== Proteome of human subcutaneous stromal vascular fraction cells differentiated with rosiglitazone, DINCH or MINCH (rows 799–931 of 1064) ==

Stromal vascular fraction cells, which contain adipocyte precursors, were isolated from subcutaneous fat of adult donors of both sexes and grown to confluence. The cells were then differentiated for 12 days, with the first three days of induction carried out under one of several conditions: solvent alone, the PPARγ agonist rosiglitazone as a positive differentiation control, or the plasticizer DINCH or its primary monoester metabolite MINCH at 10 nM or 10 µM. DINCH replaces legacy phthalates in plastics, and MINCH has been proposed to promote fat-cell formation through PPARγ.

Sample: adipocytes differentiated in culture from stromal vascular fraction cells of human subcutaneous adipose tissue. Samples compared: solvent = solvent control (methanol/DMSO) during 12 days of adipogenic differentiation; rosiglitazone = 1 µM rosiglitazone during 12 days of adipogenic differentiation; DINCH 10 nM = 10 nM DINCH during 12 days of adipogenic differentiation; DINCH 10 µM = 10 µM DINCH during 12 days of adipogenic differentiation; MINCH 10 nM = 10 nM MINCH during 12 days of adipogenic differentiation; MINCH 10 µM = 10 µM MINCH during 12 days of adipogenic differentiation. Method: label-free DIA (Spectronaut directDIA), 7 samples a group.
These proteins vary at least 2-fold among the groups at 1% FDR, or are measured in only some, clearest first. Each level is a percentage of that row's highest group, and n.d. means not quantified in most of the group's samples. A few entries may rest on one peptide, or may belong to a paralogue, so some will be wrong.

PIGT (GPI-anchor transamidase component PIGT) [solvent = 46, rosiglitazone = 100, DINCH 10 nM = 57, DINCH 10 µM = 54, MINCH 10 nM = 59, MINCH 10 µM = 63]
MRPL11 (Large ribosomal subunit protein uL11m) [solvent = 45, rosiglitazone = 100, DINCH 10 nM = 53, DINCH 10 µM = 56, MINCH 10 nM = 57, MINCH 10 µM = 65]
ACE (Angiotensin-converting enzyme) [solvent = 100, rosiglitazone = 43, DINCH 10 nM = 70, DINCH 10 µM = 67, MINCH 10 nM = 72, MINCH 10 µM = 62]
DPYD (Dihydropyrimidine dehydrogenase [NADP(+)]) [solvent = 40, rosiglitazone = 100, DINCH 10 nM = 60, DINCH 10 µM = 68, MINCH 10 nM = 65, MINCH 10 µM = 71]
PIP4K2A (Phosphatidylinositol 5-phosphate 4-kinase type-2 alpha) [solvent = 100, rosiglitazone = 50, DINCH 10 nM = 81, DINCH 10 µM = 81, MINCH 10 nM = 83, MINCH 10 µM = 77]
MRAS (Ras-related protein M-Ras) [solvent = 41, rosiglitazone = 100, DINCH 10 nM = 47, DINCH 10 µM = 49, MINCH 10 nM = 49, MINCH 10 µM = 52]
PRDX3 (Thioredoxin-dependent peroxide reductase, mitochondrial) [solvent = 50, rosiglitazone = 100, DINCH 10 nM = 56, DINCH 10 µM = 54, MINCH 10 nM = 55, MINCH 10 µM = 60]
NDUFB3 (NADH dehydrogenase [ubiquinone] 1 beta subcomplex subunit 3) [solvent = 48, rosiglitazone = 100, DINCH 10 nM = 53, DINCH 10 µM = 53, MINCH 10 nM = 54, MINCH 10 µM = 64]
PHLDA3 (Pleckstrin homology-like domain family A member 3) [solvent = 45, rosiglitazone = 100, DINCH 10 nM = 47, DINCH 10 µM = 42, MINCH 10 nM = 42, MINCH 10 µM = 42]
EFEMP2 (EGF-containing fibulin-like extracellular matrix protein 2) [solvent = 86, rosiglitazone = 39, DINCH 10 nM = 95, DINCH 10 µM = 100, MINCH 10 nM = 89, MINCH 10 µM = 82]
NUTF2 (Nuclear transport factor 2) [solvent = 100, rosiglitazone = 34, DINCH 10 nM = 75, DINCH 10 µM = 80, MINCH 10 nM = 91, MINCH 10 µM = 70]
IDUA (Alpha-L-iduronidase) [solvent = 100, rosiglitazone = 41, DINCH 10 nM = 54, DINCH 10 µM = 55, MINCH 10 nM = 53, MINCH 10 µM = 51]
SHPK (Sedoheptulokinase) [solvent = 45, rosiglitazone = 100, DINCH 10 nM = 56, DINCH 10 µM = 54, MINCH 10 nM = 57, MINCH 10 µM = 62]
COL3A1 (Collagen alpha-1(III) chain) [solvent = 97, rosiglitazone = 40, DINCH 10 nM = 86, DINCH 10 µM = 88, MINCH 10 nM = 93, MINCH 10 µM = 100]
NDUFB9 (NADH dehydrogenase [ubiquinone] 1 beta subcomplex subunit 9) [solvent = 42, rosiglitazone = 100, DINCH 10 nM = 47, DINCH 10 µM = 47, MINCH 10 nM = 50, MINCH 10 µM = 51]
MT-ND1 (NADH-ubiquinone oxidoreductase chain 1) [solvent = 35, rosiglitazone = 100, DINCH 10 nM = 58, DINCH 10 µM = 52, MINCH 10 nM = 47, MINCH 10 µM = 56]
LRPPRC (Leucine-rich PPR motif-containing protein, mitochondrial) [solvent = 45, rosiglitazone = 100, DINCH 10 nM = 57, DINCH 10 µM = 57, MINCH 10 nM = 56, MINCH 10 µM = 69]
ACSS3 (Acyl-CoA synthetase short-chain family member 3, mitochondrial) [solvent = 38, rosiglitazone = 100, DINCH 10 nM = 47, DINCH 10 µM = 47, MINCH 10 nM = 50, MINCH 10 µM = 63]
MRPL14 (Large ribosomal subunit protein uL14m) [solvent = 32, rosiglitazone = 100, DINCH 10 nM = 44, DINCH 10 µM = 45, MINCH 10 nM = 43, MINCH 10 µM = 47]
HINT2 (Adenosine 5'-monophosphoramidase HINT2) [solvent = 42, rosiglitazone = 100, DINCH 10 nM = 43, DINCH 10 µM = 47, MINCH 10 nM = 45, MINCH 10 µM = 51]
SH3BGRL (Adapter SH3BGRL) [solvent = 96, rosiglitazone = 44, DINCH 10 nM = 93, DINCH 10 µM = 95, MINCH 10 nM = 100, MINCH 10 µM = 89]
CYRIB (CYFIP-related Rac1 interactor B) [solvent = 47, rosiglitazone = 100, DINCH 10 nM = 44, DINCH 10 µM = 45, MINCH 10 nM = 49, MINCH 10 µM = 51]
ENPP1 (Ectonucleotide pyrophosphatase/phosphodiesterase family member 1) [solvent = 41, rosiglitazone = 92, DINCH 10 nM = 95, DINCH 10 µM = 100, MINCH 10 nM = 90, MINCH 10 µM = 100]
FGD4 (FYVE, RhoGEF and PH domain-containing protein 4) [solvent = 46, rosiglitazone = 70, DINCH 10 nM = 100, DINCH 10 µM = 91, MINCH 10 nM = 100, MINCH 10 µM = 94]
SLIRP (SRA stem-loop-interacting RNA-binding protein, mitochondrial) [solvent = 38, rosiglitazone = 100, DINCH 10 nM = 51, DINCH 10 µM = 49, MINCH 10 nM = 53, MINCH 10 µM = 62]
CYP7B1 (Cytochrome P450 7B1) [solvent = 40, rosiglitazone = 66, DINCH 10 nM = 100, DINCH 10 µM = 96, MINCH 10 nM = 92, MINCH 10 µM = 94]
SLC39A14 (Metal cation symporter ZIP14) [solvent = 100, rosiglitazone = 35, DINCH 10 nM = 88, DINCH 10 µM = 84, MINCH 10 nM = 83, MINCH 10 µM = 73]
NEK7 (Serine/threonine-protein kinase Nek7) [solvent = 100, rosiglitazone = 42, DINCH 10 nM = 57, DINCH 10 µM = 55, MINCH 10 nM = 54, MINCH 10 µM = 56]
GPC6 (Glypican-6) [solvent = 100, rosiglitazone = 41, DINCH 10 nM = 48, DINCH 10 µM = 48, MINCH 10 nM = 48, MINCH 10 µM = 49]
SLC67A1 (Solute carrier family 67 member A1) [solvent = 44, rosiglitazone = 100, DINCH 10 nM = 51, DINCH 10 µM = 55, MINCH 10 nM = 50, MINCH 10 µM = 58]
PTCD3 (Small ribosomal subunit protein mS39) [solvent = 45, rosiglitazone = 100, DINCH 10 nM = 59, DINCH 10 µM = 53, MINCH 10 nM = 55, MINCH 10 µM = 62]
MIPEP (Mitochondrial intermediate peptidase) [solvent = 47, rosiglitazone = 100, DINCH 10 nM = 57, DINCH 10 µM = 53, MINCH 10 nM = 55, MINCH 10 µM = 62]
NME3 (Nucleoside diphosphate kinase 3) [solvent = 43, rosiglitazone = 100, DINCH 10 nM = 57, DINCH 10 µM = 53, MINCH 10 nM = 55, MINCH 10 µM = 59]
ATL1 (Atlastin-1) [solvent = 98, rosiglitazone = 49, DINCH 10 nM = 98, DINCH 10 µM = 100, MINCH 10 nM = 94, MINCH 10 µM = 90]
MRPL41 (Large ribosomal subunit protein mL41) [solvent = 42, rosiglitazone = 100, DINCH 10 nM = 53, DINCH 10 µM = 51, MINCH 10 nM = 53, MINCH 10 µM = 59]
ADARB1 (Double-stranded RNA-specific editase 1) [solvent = 69, rosiglitazone = 49, DINCH 10 nM = 100, DINCH 10 µM = 100, MINCH 10 nM = 96, MINCH 10 µM = 86]
ITFG1 (T-cell immunomodulatory protein) [solvent = 35, rosiglitazone = 100, DINCH 10 nM = 53, DINCH 10 µM = 49, MINCH 10 nM = 41, MINCH 10 µM = 48]
MRPL27 (Large ribosomal subunit protein bL27m) [solvent = 31, rosiglitazone = 100, DINCH 10 nM = 48, DINCH 10 µM = 51, MINCH 10 nM = 49, MINCH 10 µM = 51]
SH3BP4 (SH3 domain-binding protein 4) [solvent = 99, rosiglitazone = 47, DINCH 10 nM = 100, DINCH 10 µM = 91, MINCH 10 nM = 93, MINCH 10 µM = 86]
C1orf198 (Uncharacterized protein C1orf198) [solvent = 100, rosiglitazone = 42, DINCH 10 nM = 90, DINCH 10 µM = 92, MINCH 10 nM = 90, MINCH 10 µM = 83]
MRPS15 (Small ribosomal subunit protein uS15m) [solvent = 45, rosiglitazone = 100, DINCH 10 nM = 61, DINCH 10 µM = 59, MINCH 10 nM = 59, MINCH 10 µM = 70]
HLA-C (HLA class I histocompatibility antigen, C alpha chain) [solvent = 40, rosiglitazone = 100, DINCH 10 nM = 51, DINCH 10 µM = 53, MINCH 10 nM = 49, MINCH 10 µM = 52]
LMCD1 (LIM and cysteine-rich domains protein 1) [solvent = 94, rosiglitazone = 48, DINCH 10 nM = 97, DINCH 10 µM = 100, MINCH 10 nM = 99, MINCH 10 µM = 92]
BLOC1S3 (Biogenesis of lysosome-related organelles complex 1 subunit 3) [solvent = 100, rosiglitazone = 39, DINCH 10 nM = 76, DINCH 10 µM = 81, MINCH 10 nM = 73, MINCH 10 µM = 63]
NDUFA11 (NADH dehydrogenase [ubiquinone] 1 alpha subcomplex subunit 11) [solvent = 36, rosiglitazone = 100, DINCH 10 nM = 50, DINCH 10 µM = 45, MINCH 10 nM = 45, MINCH 10 µM = 49]
TAF4 (Transcription initiation factor TFIID subunit 4) [solvent = 95, rosiglitazone = 28, DINCH 10 nM = 100, DINCH 10 µM = 97, MINCH 10 nM = 71, MINCH 10 µM = 68]
PAFAH1B2 (Platelet-activating factor acetylhydrolase IB subunit alpha2) [solvent = 100, rosiglitazone = 40, DINCH 10 nM = 90, DINCH 10 µM = 85, MINCH 10 nM = 85, MINCH 10 µM = 83]
NT5E (5'-nucleotidase) [solvent = 100, rosiglitazone = 44, DINCH 10 nM = 85, DINCH 10 µM = 77, MINCH 10 nM = 80, MINCH 10 µM = 73]
CASP4 (Caspase-4) [solvent = 100, rosiglitazone = 43, DINCH 10 nM = 75, DINCH 10 µM = 76, MINCH 10 nM = 79, MINCH 10 µM = 67]
SERPINE1 (Plasminogen activator inhibitor 1) [solvent = 100, rosiglitazone = 37, DINCH 10 nM = 77, DINCH 10 µM = 76, MINCH 10 nM = 71, MINCH 10 µM = 63]
FN1 (Fibronectin) [solvent = 100, rosiglitazone = 38, DINCH 10 nM = 91, DINCH 10 µM = 90, MINCH 10 nM = 85, MINCH 10 µM = 79]
CTTNBP2NL (CTTNBP2 N-terminal-like protein) [solvent = 100, rosiglitazone = 49, DINCH 10 nM = 96, DINCH 10 µM = 93, MINCH 10 nM = 94, MINCH 10 µM = 84]
CEPT1 (Choline/ethanolaminephosphotransferase 1) [solvent = 39, rosiglitazone = 100, DINCH 10 nM = 49, DINCH 10 µM = 52, MINCH 10 nM = 46, MINCH 10 µM = 54]
GBA1 (Lysosomal acid glucosylceramidase) [solvent = 100, rosiglitazone = 47, DINCH 10 nM = 75, DINCH 10 µM = 75, MINCH 10 nM = 82, MINCH 10 µM = 76]
NEDD4 (E3 ubiquitin-protein ligase NEDD4) [solvent = 100, rosiglitazone = 50, DINCH 10 nM = 81, DINCH 10 µM = 82, MINCH 10 nM = 86, MINCH 10 µM = 76]
MARVELD1 (MARVEL domain-containing protein 1) [solvent = 100, rosiglitazone = 37, DINCH 10 nM = 70, DINCH 10 µM = 73, MINCH 10 nM = 78, MINCH 10 µM = 73]
TEX264 (Testis-expressed protein 264) [solvent = 50, rosiglitazone = 100, DINCH 10 nM = 55, DINCH 10 µM = 52, MINCH 10 nM = 57, MINCH 10 µM = 62]
MRPS27 (Small ribosomal subunit protein mS27) [solvent = 45, rosiglitazone = 100, DINCH 10 nM = 55, DINCH 10 µM = 54, MINCH 10 nM = 54, MINCH 10 µM = 70]
PIGU (GPI-anchor transamidase component PIGU) [solvent = 45, rosiglitazone = 100, DINCH 10 nM = 70, DINCH 10 µM = 59, MINCH 10 nM = 57, MINCH 10 µM = 64]
GFM2 (Ribosome-releasing factor 2, mitochondrial) [solvent = 30, rosiglitazone = 100, DINCH 10 nM = 40, DINCH 10 µM = 44, MINCH 10 nM = 45, MINCH 10 µM = 43]
ANXA3 (Annexin A3) [solvent = 100, rosiglitazone = 47, DINCH 10 nM = 91, DINCH 10 µM = 86, MINCH 10 nM = 70, MINCH 10 µM = 66]
FARP1 (FERM, ARHGEF and pleckstrin domain-containing protein 1) [solvent = 100, rosiglitazone = 49, DINCH 10 nM = 67, DINCH 10 µM = 71, MINCH 10 nM = 72, MINCH 10 µM = 68]
NDUFB11 (NADH dehydrogenase [ubiquinone] 1 beta subcomplex subunit 11, mitochondrial) [solvent = 39, rosiglitazone = 100, DINCH 10 nM = 63, DINCH 10 µM = 58, MINCH 10 nM = 56, MINCH 10 µM = 58]
DIABLO (Diablo IAP-binding mitochondrial protein) [solvent = 48, rosiglitazone = 100, DINCH 10 nM = 56, DINCH 10 µM = 54, MINCH 10 nM = 58, MINCH 10 µM = 63]
MRPS35 (Small ribosomal subunit protein mS35) [solvent = 40, rosiglitazone = 100, DINCH 10 nM = 54, DINCH 10 µM = 50, MINCH 10 nM = 48, MINCH 10 µM = 62]
OCIAD1 (OCIA domain-containing protein 1) [solvent = 48, rosiglitazone = 100, DINCH 10 nM = 60, DINCH 10 µM = 59, MINCH 10 nM = 59, MINCH 10 µM = 67]
PALLD (Palladin) [solvent = 83, rosiglitazone = 45, DINCH 10 nM = 98, DINCH 10 µM = 100, MINCH 10 nM = 100, MINCH 10 µM = 95]
DDAH2 (Putative hydrolase DDAH2) [solvent = 100, rosiglitazone = 39, DINCH 10 nM = 65, DINCH 10 µM = 66, MINCH 10 nM = 68, MINCH 10 µM = 62]
NUCB2 (Nucleobindin-2) [solvent = 100, rosiglitazone = 35, DINCH 10 nM = 87, DINCH 10 µM = 85, MINCH 10 nM = 90, MINCH 10 µM = 81]
ISCU (Iron-sulfur cluster assembly enzyme ISCU) [solvent = 47, rosiglitazone = 100, DINCH 10 nM = 58, DINCH 10 µM = 59, MINCH 10 nM = 58, MINCH 10 µM = 68]
PYCARD (Apoptosis-associated speck-like protein containing a CARD) [solvent = 78, rosiglitazone = 43, DINCH 10 nM = 96, DINCH 10 µM = 96, MINCH 10 nM = 100, MINCH 10 µM = 87]
F8A1 (40-kDa huntingtin-associated protein) [solvent = 38, rosiglitazone = 100, DINCH 10 nM = 33, DINCH 10 µM = 36, MINCH 10 nM = 37, MINCH 10 µM = 38]
ISLR (Immunoglobulin superfamily containing leucine-rich repeat protein) [solvent = 100, rosiglitazone = 44, DINCH 10 nM = 66, DINCH 10 µM = 68, MINCH 10 nM = 62, MINCH 10 µM = 64]
COL11A1 (Collagen alpha-1(XI) chain) [solvent = 100, rosiglitazone = 27, DINCH 10 nM = 70, DINCH 10 µM = 73, MINCH 10 nM = 73, MINCH 10 µM = 74]
SEC14L2 (SEC14-like protein 2) [solvent = 80, rosiglitazone = 40, DINCH 10 nM = 100, DINCH 10 µM = 98, MINCH 10 nM = 88, MINCH 10 µM = 78]
ABCB7 (Iron-sulfur clusters transporter ABCB7, mitochondrial) [solvent = 42, rosiglitazone = 100, DINCH 10 nM = 53, DINCH 10 µM = 50, MINCH 10 nM = 55, MINCH 10 µM = 63]
FHL3 (Four and a half LIM domains protein 3) [solvent = 100, rosiglitazone = 42, DINCH 10 nM = 87, DINCH 10 µM = 87, MINCH 10 nM = 87, MINCH 10 µM = 78]
ABCA1 (Phospholipid-transporting ATPase ABCA1) [solvent = 45, rosiglitazone = 100, DINCH 10 nM = 52, DINCH 10 µM = 46, MINCH 10 nM = 49, MINCH 10 µM = 48]
MRPS26 (Small ribosomal subunit protein mS26) [solvent = 34, rosiglitazone = 100, DINCH 10 nM = 51, DINCH 10 µM = 45, MINCH 10 nM = 48, MINCH 10 µM = 56]
PSMB9 (Proteasome subunit beta type-9) [solvent = 100, rosiglitazone = 38, DINCH 10 nM = 59, DINCH 10 µM = 66, MINCH 10 nM = 64, MINCH 10 µM = 62]
TSPAN14 (Tetraspanin-14) [solvent = 29, rosiglitazone = 100, DINCH 10 nM = 43, DINCH 10 µM = 41, MINCH 10 nM = 43, MINCH 10 µM = 55]
RAB29 (Ras-related protein Rab-7L1) [solvent = 41, rosiglitazone = 100, DINCH 10 nM = 69, DINCH 10 µM = 59, MINCH 10 nM = 74, MINCH 10 µM = 63]
CD46 (Membrane cofactor protein) [solvent = 42, rosiglitazone = 100, DINCH 10 nM = 54, DINCH 10 µM = 50, MINCH 10 nM = 57, MINCH 10 µM = 61]
MCM7 (DNA replication licensing factor MCM7) [solvent = 63, rosiglitazone = 39, DINCH 10 nM = 100, DINCH 10 µM = 84, MINCH 10 nM = 85, MINCH 10 µM = 80]
LSM3 (U6 snRNA-associated Sm-like protein LSm3) [solvent = 97, rosiglitazone = 38, DINCH 10 nM = 88, DINCH 10 µM = 90, MINCH 10 nM = 100, MINCH 10 µM = 77]
SUGP2 (SURP and G-patch domain-containing protein 2) [solvent = 47, rosiglitazone = 100, DINCH 10 nM = 52, DINCH 10 µM = 45, MINCH 10 nM = 46, MINCH 10 µM = 47]
MRPS28 (Small ribosomal subunit protein bS1m) [solvent = 38, rosiglitazone = 100, DINCH 10 nM = 58, DINCH 10 µM = 47, MINCH 10 nM = 43, MINCH 10 µM = 60]
PEA15 (Astrocytic phosphoprotein PEA-15) [solvent = 100, rosiglitazone = 40, DINCH 10 nM = 88, DINCH 10 µM = 81, MINCH 10 nM = 93, MINCH 10 µM = 72]
TGFBI (Transforming growth factor-beta-induced protein ig-h3) [solvent = 100, rosiglitazone = 39, DINCH 10 nM = 85, DINCH 10 µM = 86, MINCH 10 nM = 91, MINCH 10 µM = 85]
PEX3 (Peroxisomal biogenesis factor 3) [solvent = 32, rosiglitazone = 100, DINCH 10 nM = 47, DINCH 10 µM = 39, MINCH 10 nM = 41, MINCH 10 µM = 48]
CASP7 (Caspase-7) [solvent = 53, rosiglitazone = 100, DINCH 10 nM = 50, DINCH 10 µM = 47, MINCH 10 nM = 48, MINCH 10 µM = 52]
PAAF1 (Proteasomal ATPase-associated factor 1) [solvent = 48, rosiglitazone = 100, DINCH 10 nM = 65, DINCH 10 µM = 67, MINCH 10 nM = 62, MINCH 10 µM = 65]
MYL9 (Myosin regulatory light polypeptide 9) [solvent = 100, rosiglitazone = 31, DINCH 10 nM = 74, DINCH 10 µM = 87, MINCH 10 nM = 78, MINCH 10 µM = 64]
ARMC1 (Armadillo repeat-containing protein 1) [solvent = 47, rosiglitazone = 100, DINCH 10 nM = 56, DINCH 10 µM = 59, MINCH 10 nM = 62, MINCH 10 µM = 60]
ATP6AP2 (Renin receptor) [solvent = 39, rosiglitazone = 100, DINCH 10 nM = 59, DINCH 10 µM = 53, MINCH 10 nM = 59, MINCH 10 µM = 65]
P4HTM (Transmembrane prolyl 4-hydroxylase) [solvent = 82, rosiglitazone = 49, DINCH 10 nM = 97, DINCH 10 µM = 100, MINCH 10 nM = 80, MINCH 10 µM = 87]
CA2 (Carbonic anhydrase 2) [solvent = 36, rosiglitazone = 100, DINCH 10 nM = 39, DINCH 10 µM = 40, MINCH 10 nM = 40, MINCH 10 µM = 53]
CD44 (CD44 antigen) [solvent = 100, rosiglitazone = 48, DINCH 10 nM = 86, DINCH 10 µM = 80, MINCH 10 nM = 82, MINCH 10 µM = 82]
MRTFA (Myocardin-related transcription factor A) [solvent = 92, rosiglitazone = 47, DINCH 10 nM = 100, DINCH 10 µM = 90, MINCH 10 nM = 99, MINCH 10 µM = 82]
CAP2 (Adenylyl cyclase-associated protein 2) [solvent = 100, rosiglitazone = 50, DINCH 10 nM = 60, DINCH 10 µM = 64, MINCH 10 nM = 61, MINCH 10 µM = 60]
MRPS2 (Small ribosomal subunit protein uS2m) [solvent = 47, rosiglitazone = 100, DINCH 10 nM = 61, DINCH 10 µM = 55, MINCH 10 nM = 54, MINCH 10 µM = 68]
PCBD1 (Pterin-4-alpha-carbinolamine dehydratase) [solvent = 35, rosiglitazone = 100, DINCH 10 nM = 40, DINCH 10 µM = 36, MINCH 10 nM = 39, MINCH 10 µM = 49]
SLC66A3 (Solute carrier family 66 member 3) [solvent = 46, rosiglitazone = 100, DINCH 10 nM = 70, DINCH 10 µM = 68, MINCH 10 nM = 50, MINCH 10 µM = 56]
CD14 (Monocyte differentiation antigen CD14) [solvent = 64, rosiglitazone = 100, DINCH 10 nM = 44, DINCH 10 µM = 38, MINCH 10 nM = 38, MINCH 10 µM = 43]
RPS29 (Small ribosomal subunit protein uS14) [solvent = 43, rosiglitazone = 100, DINCH 10 nM = 51, DINCH 10 µM = 55, MINCH 10 nM = 47, MINCH 10 µM = 59]
SUMF1 (Formylglycine-generating enzyme) [solvent = 47, rosiglitazone = 100, DINCH 10 nM = 61, DINCH 10 µM = 58, MINCH 10 nM = 60, MINCH 10 µM = 63]
ENPEP (Glutamyl aminopeptidase) [solvent = 100, rosiglitazone = 39, DINCH 10 nM = 79, DINCH 10 µM = 81, MINCH 10 nM = 80, MINCH 10 µM = 70]
COL6A1 (Collagen alpha-1(VI) chain) [solvent = 100, rosiglitazone = 50, DINCH 10 nM = 85, DINCH 10 µM = 83, MINCH 10 nM = 91, MINCH 10 µM = 91]
PTMA (Prothymosin alpha) [solvent = 100, rosiglitazone = 31, DINCH 10 nM = 93, DINCH 10 µM = 86, MINCH 10 nM = 92, MINCH 10 µM = 76]
HSPG2 (Basement membrane-specific heparan sulfate proteoglycan core protein) [solvent = 56, rosiglitazone = 100, DINCH 10 nM = 48, DINCH 10 µM = 53, MINCH 10 nM = 51, MINCH 10 µM = 57]
HSPB1 (Heat shock protein beta-1) [solvent = 68, rosiglitazone = 50, DINCH 10 nM = 96, DINCH 10 µM = 96, MINCH 10 nM = 100, MINCH 10 µM = 93]
PTRH1 (Peptidyl-tRNA hydrolase) [solvent = 28, rosiglitazone = 100, DINCH 10 nM = 33, DINCH 10 µM = 35, MINCH 10 nM = 38, MINCH 10 µM = 42]
PLBD2 (Putative phospholipase B-like 2) [solvent = 100, rosiglitazone = 48, DINCH 10 nM = 75, DINCH 10 µM = 77, MINCH 10 nM = 75, MINCH 10 µM = 69]
CALU (Calumenin) [solvent = 96, rosiglitazone = 44, DINCH 10 nM = 100, DINCH 10 µM = 92, MINCH 10 nM = 95, MINCH 10 µM = 94]
CLTA (Clathrin light chain A) [solvent = 100, rosiglitazone = 37, DINCH 10 nM = 95, DINCH 10 µM = 95, MINCH 10 nM = 95, MINCH 10 µM = 85]
GPR176 (G-protein coupled receptor 176) [solvent = 66, rosiglitazone = 36, DINCH 10 nM = 100, DINCH 10 µM = 90, MINCH 10 nM = 88, MINCH 10 µM = 74]
GLT8D1 (Glycosyltransferase 8 domain-containing protein 1) [solvent = 96, rosiglitazone = 41, DINCH 10 nM = 96, DINCH 10 µM = 100, MINCH 10 nM = 97, MINCH 10 µM = 89]
MFGE8 (Lactadherin) [solvent = 77, rosiglitazone = 47, DINCH 10 nM = 94, DINCH 10 µM = 100, MINCH 10 nM = 98, MINCH 10 µM = 85]
SUMO2 (Small ubiquitin-related modifier 2) [solvent = 100, rosiglitazone = 47, DINCH 10 nM = 90, DINCH 10 µM = 92, MINCH 10 nM = 87, MINCH 10 µM = 81]
ABCA8 (ABC-type organic anion transporter ABCA8) [solvent = 100, rosiglitazone = 33, DINCH 10 nM = 75, DINCH 10 µM = 71, MINCH 10 nM = 66, MINCH 10 µM = 64]
SRPX (Sushi repeat-containing protein SRPX) [solvent = 48, rosiglitazone = 95, DINCH 10 nM = 100, DINCH 10 µM = 93, MINCH 10 nM = 96, MINCH 10 µM = 91]
PIK3R1 (Phosphatidylinositol 3-kinase regulatory subunit alpha) [solvent = 49, rosiglitazone = 100, DINCH 10 nM = 73, DINCH 10 µM = 81, MINCH 10 nM = 82, MINCH 10 µM = 86]
EARS2 (Nondiscriminating glutamyl-tRNA synthetase EARS2, mitochondrial) [solvent = 35, rosiglitazone = 100, DINCH 10 nM = 47, DINCH 10 µM = 48, MINCH 10 nM = 44, MINCH 10 µM = 53]
FXYD1 (Phospholemman) [solvent = 40, rosiglitazone = 100, DINCH 10 nM = 53, DINCH 10 µM = 60, MINCH 10 nM = 63, MINCH 10 µM = 69]
RAB2B (Ras-related protein Rab-2B) [solvent = 45, rosiglitazone = 100, DINCH 10 nM = 45, DINCH 10 µM = 40, MINCH 10 nM = 50, MINCH 10 µM = 50]
ITGA1 (Integrin alpha-1) [solvent = 100, rosiglitazone = 49, DINCH 10 nM = 73, DINCH 10 µM = 79, MINCH 10 nM = 79, MINCH 10 µM = 79]
TBRG4 (FAST kinase domain-containing protein 4) [solvent = 40, rosiglitazone = 100, DINCH 10 nM = 61, DINCH 10 µM = 62, MINCH 10 nM = 62, MINCH 10 µM = 67]
H1-10 (Histone H1.10) [solvent = 100, rosiglitazone = 49, DINCH 10 nM = 83, DINCH 10 µM = 86, MINCH 10 nM = 82, MINCH 10 µM = 83]
PLGRKT (Plasminogen receptor (KT)) [solvent = 48, rosiglitazone = 100, DINCH 10 nM = 52, DINCH 10 µM = 49, MINCH 10 nM = 49, MINCH 10 µM = 57]
FCGRT (IgG receptor FcRn large subunit p51) [solvent = 50, rosiglitazone = 100, DINCH 10 nM = 54, DINCH 10 µM = 58, MINCH 10 nM = 51, MINCH 10 µM = 59]
MBLAC2 (Acyl-coenzyme A thioesterase MBLAC2) [solvent = 51, rosiglitazone = 100, DINCH 10 nM = 53, DINCH 10 µM = 47, MINCH 10 nM = 52, MINCH 10 µM = 55]
CLEC3B (Tetranectin) [solvent = 27, rosiglitazone = 98, DINCH 10 nM = 100, DINCH 10 µM = 92, MINCH 10 nM = 81, MINCH 10 µM = 69]
FUCA1 (Tissue alpha-L-fucosidase) [solvent = 100, rosiglitazone = 44, DINCH 10 nM = 53, DINCH 10 µM = 51, MINCH 10 nM = 54, MINCH 10 µM = 55]